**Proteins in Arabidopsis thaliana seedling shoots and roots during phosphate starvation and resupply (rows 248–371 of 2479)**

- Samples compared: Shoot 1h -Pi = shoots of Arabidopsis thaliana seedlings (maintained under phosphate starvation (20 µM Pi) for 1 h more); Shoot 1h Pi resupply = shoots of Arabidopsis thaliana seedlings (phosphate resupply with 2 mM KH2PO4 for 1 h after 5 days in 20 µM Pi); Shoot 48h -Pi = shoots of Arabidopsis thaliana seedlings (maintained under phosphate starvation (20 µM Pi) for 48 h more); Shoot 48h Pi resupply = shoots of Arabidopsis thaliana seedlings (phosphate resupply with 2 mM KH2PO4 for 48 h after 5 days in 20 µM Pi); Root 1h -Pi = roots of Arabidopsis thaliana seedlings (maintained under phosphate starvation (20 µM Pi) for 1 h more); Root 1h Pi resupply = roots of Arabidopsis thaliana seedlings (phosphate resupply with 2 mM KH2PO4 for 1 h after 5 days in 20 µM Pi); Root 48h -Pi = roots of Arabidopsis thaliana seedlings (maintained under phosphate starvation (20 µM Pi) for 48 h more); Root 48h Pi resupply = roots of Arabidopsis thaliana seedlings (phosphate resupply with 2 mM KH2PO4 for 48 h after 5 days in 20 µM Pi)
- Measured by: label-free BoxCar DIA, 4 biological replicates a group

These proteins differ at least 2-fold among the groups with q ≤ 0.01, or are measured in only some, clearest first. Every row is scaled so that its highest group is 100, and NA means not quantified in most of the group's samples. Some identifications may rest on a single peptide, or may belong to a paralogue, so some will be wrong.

| symbol | name | Shoot 1h -Pi | Shoot 1h Pi resupply | Shoot 48h -Pi | Shoot 48h Pi resupply | Root 1h -Pi | Root 1h Pi resupply | Root 48h -Pi | Root 48h Pi resupply |
| --- | --- | --- | --- | --- | --- | --- | --- | --- | --- |
| NSP4 | Thiohydroximate-O-sulfate sulfur/sulfate-lyase (nitrile-forming) NSP4 | 19 | 14 | 13 | 9 | 100 | 79 | 67 | 84 |
| GPX1 | Phospholipid hydroperoxide glutathione peroxidase 1, chloroplastic | 84 | 100 | 66 | 79 | 8 | 7 | 10 | 9 |
| PAP2 | Probable plastid-lipid-associated protein 2, chloroplastic | 77 | 81 | 100 | 57 | 15 | 13 | 14 | 12 |
| CHLH | Magnesium-chelatase subunit ChlH, chloroplastic | 37 | 46 | 32 | 100 | 10 | 8 | 10 | 11 |
| PAP10 | Purple acid phosphatase 10 | 83 | 84 | 100 | 54 | 19 | 18 | 26 | 13 |
| At5g21105 | L-ascorbate oxidase | 100 | 85 | 94 | 76 | 17 | 12 | 19 | 14 |
| psaC | Photosystem I iron-sulfur center | 65 | 100 | 84 | 50 | 1 | 4 | 3 | 3 |
| FMOGS-OX2 | Flavin-containing monooxygenase FMO GS-OX2 | 74 | 92 | 100 | 70 | 4 | 2 | 7 | 4 |
| At2g27680 | At2g27680/F15K20.22 | 76 | 94 | 100 | 88 | 10 | 11 | 12 | 16 |
| CHLM | Magnesium protoporphyrin IX methyltransferase, chloroplastic | 84 | 100 | 85 | 70 | 4 | 5 | 3 | 4 |
| BGLU21 | Beta-glucosidase 21 | 20 | 17 | 19 | 11 | 93 | 78 | 89 | 100 |
| At2g16630 | Uncharacterized protein At2g16630 | 73 | 96 | 74 | 100 | 8 | 5 | 8 | 3 |
| At1g06690 | Uncharacterized oxidoreductase At1g06690, chloroplastic | 88 | 100 | 75 | 76 | 7 | 7 | 7 | 6 |
| RH3 | DEAD-box ATP-dependent RNA helicase 3, chloroplastic | 15 | 20 | 13 | 100 | 2 | 8 | 7 | 8 |
| CYP97B3 | Cytochrome P450 97B3, chloroplastic | 86 | 100 | 74 | 74 | 8 | 9 | 11 | 6 |
| At5g07900 | (thale cress) hypothetical protein | 22 | 27 | 42 | 100 | 7 | 5 | 4 | 6 |
| EDD1 | Glycine--tRNA ligase, chloroplastic/mitochondrial 2 | 67 | 74 | 80 | 100 | 13 | 12 | 11 | 11 |
| PRP40B | Pre-mRNA-processing protein 40B | NA | <1 | NA | 72 | 100 | 60 | 40 | NA |
| At1g21670 | (thale cress) hypothetical protein | 100 | 100 | 96 | 78 | 14 | 15 | 14 | 18 |
| APL3 | Glucose-1-phosphate adenylyltransferase large subunit 3, chloroplastic | 88 | 93 | 100 | 57 | 7 | 8 | 7 | 7 |
| BAM2 | Beta-amylase 2, chloroplastic | 70 | 85 | 100 | 60 | 21 | 18 | 20 | 12 |
| At1g29670 | GDSL esterase/lipase At1g29670 | 82 | 100 | 84 | 64 | 10 | 10 | 10 | 15 |
| EGC2 | EG45-like domain containing protein 2 | 74 | 73 | 100 | 20 | 7 | 6 | 7 | 7 |
| CURT1B | Protein CURVATURE THYLAKOID 1B, chloroplastic | 63 | 100 | 34 | 66 | 5 | 5 | 3 | 2 |
| PAP14 | Probable inactive purple acid phosphatase 14 | 100 | 88 | 72 | 29 | 2 | 2 | 6 | 4 |
| At5g06290 | 2-Cys peroxiredoxin BAS1-like, chloroplastic | 94 | 100 | 99 | 79 | 16 | 14 | 16 | 16 |
| CP29A | 29 kDa ribonucleoprotein, chloroplastic | 25 | 31 | 21 | 100 | 2 | 3 | 2 | 4 |
| At1g22440 | Alcohol dehydrogenase-like 2 | 17 | 11 | 12 | 11 | 82 | 82 | 72 | 100 |
| At4g00750 | Probable methyltransferase PMT15 | 32 | 33 | 36 | 100 | 8 | 4 | 7 | NA |
| At5g23830 | MD-2-related lipid-recognition domain-containing protein | 22 | 15 | 13 | 9 | 84 | 66 | 67 | 100 |
| CYP705A5 | Cytochrome P450 705A5 | 18 | 12 | 10 | 9 | 89 | 77 | 54 | 100 |
| CLPD | Chaperone protein ClpD, chloroplastic | 88 | 100 | 89 | 47 | 7 | 10 | 14 | 9 |
| At1g44920 | T12C22.21 protein | 79 | 100 | 43 | 84 | 4 | 4 | 10 | 3 |
| RAF1.2 | Rubisco accumulation factor 1.2, chloroplastic | 64 | 68 | 70 | 100 | 6 | 7 | 3 | 5 |
| SOQ1 | Protein SUPPRESSOR OF QUENCHING 1, chloroplastic | 82 | 100 | 78 | 66 | 9 | 6 | 11 | 14 |
| CYP86A2 | Cytochrome P450 86A2 | 100 | 93 | 48 | 94 | 10 | 9 | 10 | 6 |
| AT4G37160.1 |  | 16 | 11 | 13 | 7 | 100 | 96 | 67 | 70 |
| TEB | Protein TEEBE | 12 | 11 | 11 | 10 | 100 | 80 | 62 | 60 |
| At2g10940 | At2g10940/F15K19.1 | 96 | 80 | 45 | 100 | 10 | 7 | 7 | 12 |
| At5g35170 | Adenylate kinase 5, chloroplastic | 72 | 100 | 76 | 51 | 5 | 5 | 7 | 5 |
| At3g09210 | (thale cress) hypothetical protein | 100 | 41 | <1 | 15 | NA | 3 | 5 | <1 |
| At3g08740 | Elongation factor P (EF-P) family protein | 98 | 91 | 73 | 100 | 3 | 1 | 3 | 1 |
| At5g58330 | Malate dehydrogenase [NADP], chloroplastic | 100 | 100 | 99 | 97 | 12 | 13 | 11 | 16 |
| CPN10-2 | 10 kDa chaperonin 2, chloroplastic | 66 | 81 | 76 | 100 | 8 | 7 | 7 | 11 |
| At1g12800 | Uncharacterized protein At1g12800 | 26 | 48 | 30 | 100 | 6 | 6 | 4 | 5 |
| At4g22690 | Putative cytochrome P450 protein | 56 | 69 | 48 | 100 | 7 | 10 | 10 | 16 |
| ABC1K3 | Protein ACTIVITY OF BC1 COMPLEX KINASE 3, chloroplastic | 94 | 97 | 100 | 98 | 17 | 15 | 15 | 15 |
| ABCC10 | ABC transporter C family member 10 | 64 | 76 | 100 | 16 | 11 | 9 | 9 | 4 |
| PRXIIE | Peroxiredoxin-2E, chloroplastic | 80 | 100 | 81 | 71 | 18 | 18 | 16 | 15 |
| APG | GDSL esterase/lipase APG | 89 | 100 | 62 | 94 | 10 | 8 | 6 | 14 |
| GER3 | Germin-like protein subfamily 3 member 3 | 94 | 100 | 62 | 53 | 6 | 5 | 6 | 8 |
| At2g44870 | Expressed protein | 52 | 42 | 100 | 42 | 3 | 4 | 3 | 5 |
| RPI3 | Probable ribose-5-phosphate isomerase 3, chloroplastic | 73 | 100 | 85 | 77 | 14 | 19 | 14 | 16 |
| PHT1-1/PHT1-2 | Inorganic phosphate transporter 1-1 | 30 | 27 | 20 | 8 | 100 | 88 | 87 | 52 |
| At5g24690 | Uncharacterized protein At5g24690 | 35 | 43 | 37 | 100 | 11 | 9 | 8 | 10 |
| GAD4 | Glutamate decarboxylase 4 | 77 | 100 | 94 | 55 | 5 | 7 | 4 | 4 |
| CYSC1 | Bifunctional L-3-cyanoalanine synthase/cysteine synthase C1, mitochondrial | 99 | 98 | 100 | 95 | 20 | 16 | 27 | 20 |
| At1g66430 | Probable fructokinase-6, chloroplastic | 90 | 87 | 100 | 57 | 16 | 14 | 19 | 15 |
| GSTF12 | Glutathione S-transferase F12 | 57 | 62 | 100 | 31 | 3 | 5 | 4 | 2 |
| RCCR | Red chlorophyll catabolite reductase, chloroplastic | 88 | 100 | 94 | 80 | 18 | 14 | 21 | 16 |
| ZDS1 | Zeta-carotene desaturase, chloroplastic/chromoplastic | 88 | 100 | 80 | 88 | 21 | 19 | 17 | 23 |
| NTRC | NADPH-dependent thioredoxin reductase 3 | 98 | 100 | 98 | 79 | 7 | 7 | 13 | 13 |
| At1g21350 | At1g21350 | 85 | 86 | 100 | 64 | 8 | 3 | 8 | 7 |
| CLPB3 | Chaperone protein ClpB3, chloroplastic | 94 | 93 | 100 | 85 | 22 | 21 | 19 | 20 |
| CHLI1 | Magnesium-chelatase subunit ChlI-1, chloroplastic | 54 | 69 | 100 | 86 | 8 | 12 | 7 | 7 |
| DGR1 | Protein DUF642 L-GALACTONO-1,4-LACTONE-RESPONSIVE GENE 1 | 19 | 20 | 17 | 9 | 100 | 91 | 75 | 54 |
| SBT3.13 | Subtilisin-like protease SBT3.13 | 61 | 59 | 100 | 51 | 12 | 8 | 11 | 8 |
| PHYLLO | Protein PHYLLO, chloroplastic | NA | <1 | NA | 100 | NA | NA | NA | NA |
| MSRB2 | Peptide methionine sulfoxide reductase B2, chloroplastic | 84 | 100 | 87 | 84 | 11 | 14 | 15 | 14 |
| At3g58140 | Phenylalanine--tRNA ligase, chloroplastic/mitochondrial | 85 | 97 | 83 | 100 | 18 | 18 | 20 | 18 |
| GATB | Glutamyl-tRNA(Gln) amidotransferase subunit B, chloroplastic/mitochondrial | 78 | 87 | 84 | 100 | 11 | 15 | 16 | 16 |
| At4g23680 | Bet v I/Major latex protein domain-containing protein | 100 | 82 | 76 | 51 | 14 | 12 | 17 | 12 |
| SCPL25 | Serine carboxypeptidase-like 25 | 100 | 98 | 90 | 66 | 18 | 13 | 12 | 14 |
| At5g57345 | Uncharacterized protein At5g57345 | 39 | 43 | 81 | 100 | 2 | 4 | 4 | 4 |
| DIR1 | Dirigent protein 1 | 19 | 11 | 18 | 6 | 100 | 97 | 70 | 55 |
| ATTI6 | Defensin-like protein 197 | 100 | 99 | 82 | 61 | 12 | 10 | 11 | 10 |
| SSL4 | Protein STRICTOSIDINE SYNTHASE-LIKE 4 | 42 | 97 | 52 | 100 | NA | NA | 2 | 13 |
| At5g22580 | Stress-response A/B barrel domain-containing protein At5g22580 | 83 | 100 | 89 | 91 | 10 | 11 | 10 | 10 |
| ABCG11 | ABC transporter G family member 11 | 72 | 100 | 57 | 89 | 8 | 8 | 7 | 5 |
| KEA1 | K(+) efflux antiporter 1, chloroplastic | 76 | 94 | 100 | 69 | 13 | 17 | 19 | 20 |
| CLPP5 | ATP-dependent Clp protease proteolytic subunit 5, chloroplastic | 83 | 95 | 100 | 90 | 18 | 16 | 19 | 20 |
| PGRL1A | PGR5-like protein 1A, chloroplastic | 100 | 53 | 65 | 49 | 3 | 5 | 4 | 3 |
| FC2 | Ferrochelatase-2, chloroplastic | 64 | 53 | 100 | 24 | 6 | 6 | 5 | 4 |
| VIPP1 | Membrane-associated protein VIPP1, chloroplastic | 100 | 91 | 91 | 83 | 9 | 8 | 2 | 16 |
| PPH1 | Protein phosphatase 2C 57 | 71 | 100 | 91 | 51 | 1 | 2 | 12 | 14 |
| PMDH2 | Malate dehydrogenase 2, peroxisomal | 73 | 100 | 78 | 67 | 2 | 7 | 4 | 5 |
| At3g22120 | Hydrophobic seed protein domain-containing protein | 100 | 100 | 46 | 62 | 2 | 2 | 2 | 3 |
| PES2 | Phytyl ester synthase 2, chloroplastic | 97 | 68 | 100 | 51 | 5 | 14 | 21 | 8 |
| CPN60B2 | Chaperonin 60 subunit beta 2, chloroplastic | 57 | 65 | 70 | 100 | 14 | 15 | 20 | 20 |
| At1g49740 | (thale cress) hypothetical protein | 91 | 97 | 100 | 79 | 10 | 10 | 11 | 15 |
| rpl23-A | Large ribosomal subunit protein uL23cz/uL23cy | 40 | 51 | 25 | 100 | 4 | 6 | 5 | 7 |
| GWD3 | Phosphoglucan, water dikinase, chloroplastic | 85 | 90 | 100 | 68 | 14 | 12 | 14 | 17 |
| GSA1 | Glutamate-1-semialdehyde 2,1-aminomutase 1, chloroplastic | 79 | 70 | 100 | 72 | 8 | 5 | 7 | 13 |
| UGT78D1 | Flavonol-3-O-rhamnosyltransferase | 85 | 100 | 98 | 69 | 12 | 16 | 13 | 14 |
| At1g27020 | 2-oxoadipate dioxygenase/decarboxylase | 33 | 29 | 19 | 100 | 4 | 6 | 8 | 10 |
| CHL | Chloroplastic lipocalin | 89 | 86 | 100 | 78 | 7 | 7 | 6 | 8 |
| SPS4 | Sucrose-phosphate synthase 4 | 92 | 95 | 100 | 48 | 25 | 26 | 28 | 14 |
| At5g38980 | At5g38980 | 10 | 77 | 60 | 100 | NA | <1 | 2 | 1 |
| GDCST | Aminomethyltransferase, mitochondrial | 88 | 100 | 96 | 66 | 22 | 22 | 22 | 22 |
| PPD4 | PsbP domain-containing protein 4, chloroplastic | 49 | 100 | 85 | 55 | NA | NA | 5 | 3 |
| MGD1 | Monogalactosyldiacylglycerol synthase 1, chloroplastic | 67 | 91 | 100 | 28 | 7 | 7 | 10 | 10 |
| HEMB1 | Delta-aminolevulinic acid dehydratase 1, chloroplastic | 81 | 95 | 100 | 100 | 16 | 14 | 16 | 16 |
| SQD2 | Sulfoquinovosyl transferase SQD2 | 89 | 100 | 95 | 29 | 31 | 28 | 42 | 10 |
| At1g28670 | GDSL esterase/lipase At1g28670 | 80 | 100 | 53 | 64 | 9 | 11 | 4 | 11 |
| P67 | Pentatricopeptide repeat-containing protein At4g16390, chloroplastic | 25 | 25 | 21 | 100 | 8 | 8 | 7 | 10 |
| At1g28660 | GDSL esterase/lipase At1g28660 | 79 | 94 | 100 | 42 | 11 | 3 | 4 | 8 |
| JAL20 | Jacalin-related lectin 20 | 17 | 16 | 17 | 9 | 100 | 96 | 79 | 93 |
| PPC2 | Phosphoenolpyruvate carboxylase 2 | 87 | 100 | 90 | 59 | 27 | 27 | 34 | 16 |
| petB | Cytochrome b6 | 52 | 100 | 70 | 52 | NA | 3 | 2 | 5 |
| AMI1 | Amidase 1 | 75 | 100 | 88 | 95 | 19 | 12 | 13 | 19 |
| NATA1 | L-ornithine N5-acetyltransferase NATA1 | 60 | 44 | 19 | 100 | 5 | 3 | 2 | 8 |
| CYP28 | Peptidyl-prolyl cis-trans isomerase CYP28, chloroplastic | 79 | 83 | 100 | 73 | 7 | 19 | 5 | 8 |
| At5g02240 | Uncharacterized protein At5g02240 | 100 | 89 | 90 | 86 | 15 | 13 | 12 | 12 |
| BGLU8/BGLU10 | Beta-glucosidase 8 | 93 | 100 | 94 | 94 | 3 | 37 | NA | NA |
| At2g24280 | Alpha/beta-Hydrolases superfamily protein | 100 | 80 | 66 | 75 | 3 | 3 | 7 | 7 |
| PHS1 | Alpha-glucan phosphorylase 1 | 90 | 100 | 95 | 94 | 22 | 24 | 23 | 21 |
| ASN2 | Asparagine synthetase [glutamine-hydrolyzing] 2 | 68 | 91 | 71 | 100 | 15 | 16 | 16 | 18 |
| PPA4 | Soluble inorganic pyrophosphatase 4 | 88 | 71 | 100 | 17 | 15 | 11 | 31 | 8 |
| AT5G62350.1 |  | 97 | 88 | 84 | 100 | 20 | 11 | 17 | 21 |
| At1g73110 | Ribulose bisphosphate carboxylase/oxygenase activase, chloroplastic | 100 | 82 | 39 | 21 | 4 | 3 | 7 | 6 |
| GLO1 | Glycolate oxidase 1 | 82 | 100 | 81 | 85 | 23 | 14 | 6 | 5 |
| CEP2 | KDEL-tailed cysteine endopeptidase CEP2 | 20 | 12 | 18 | 10 | 100 | 90 | 86 | 60 |
| PAP7 | Purple acid phosphatase 7 | 18 | 17 | 15 | 8 | 100 | 68 | 65 | 57 |
| DOX1 | Alpha-dioxygenase 1 | 29 | 23 | 25 | 15 | 100 | 78 | 94 | 100 |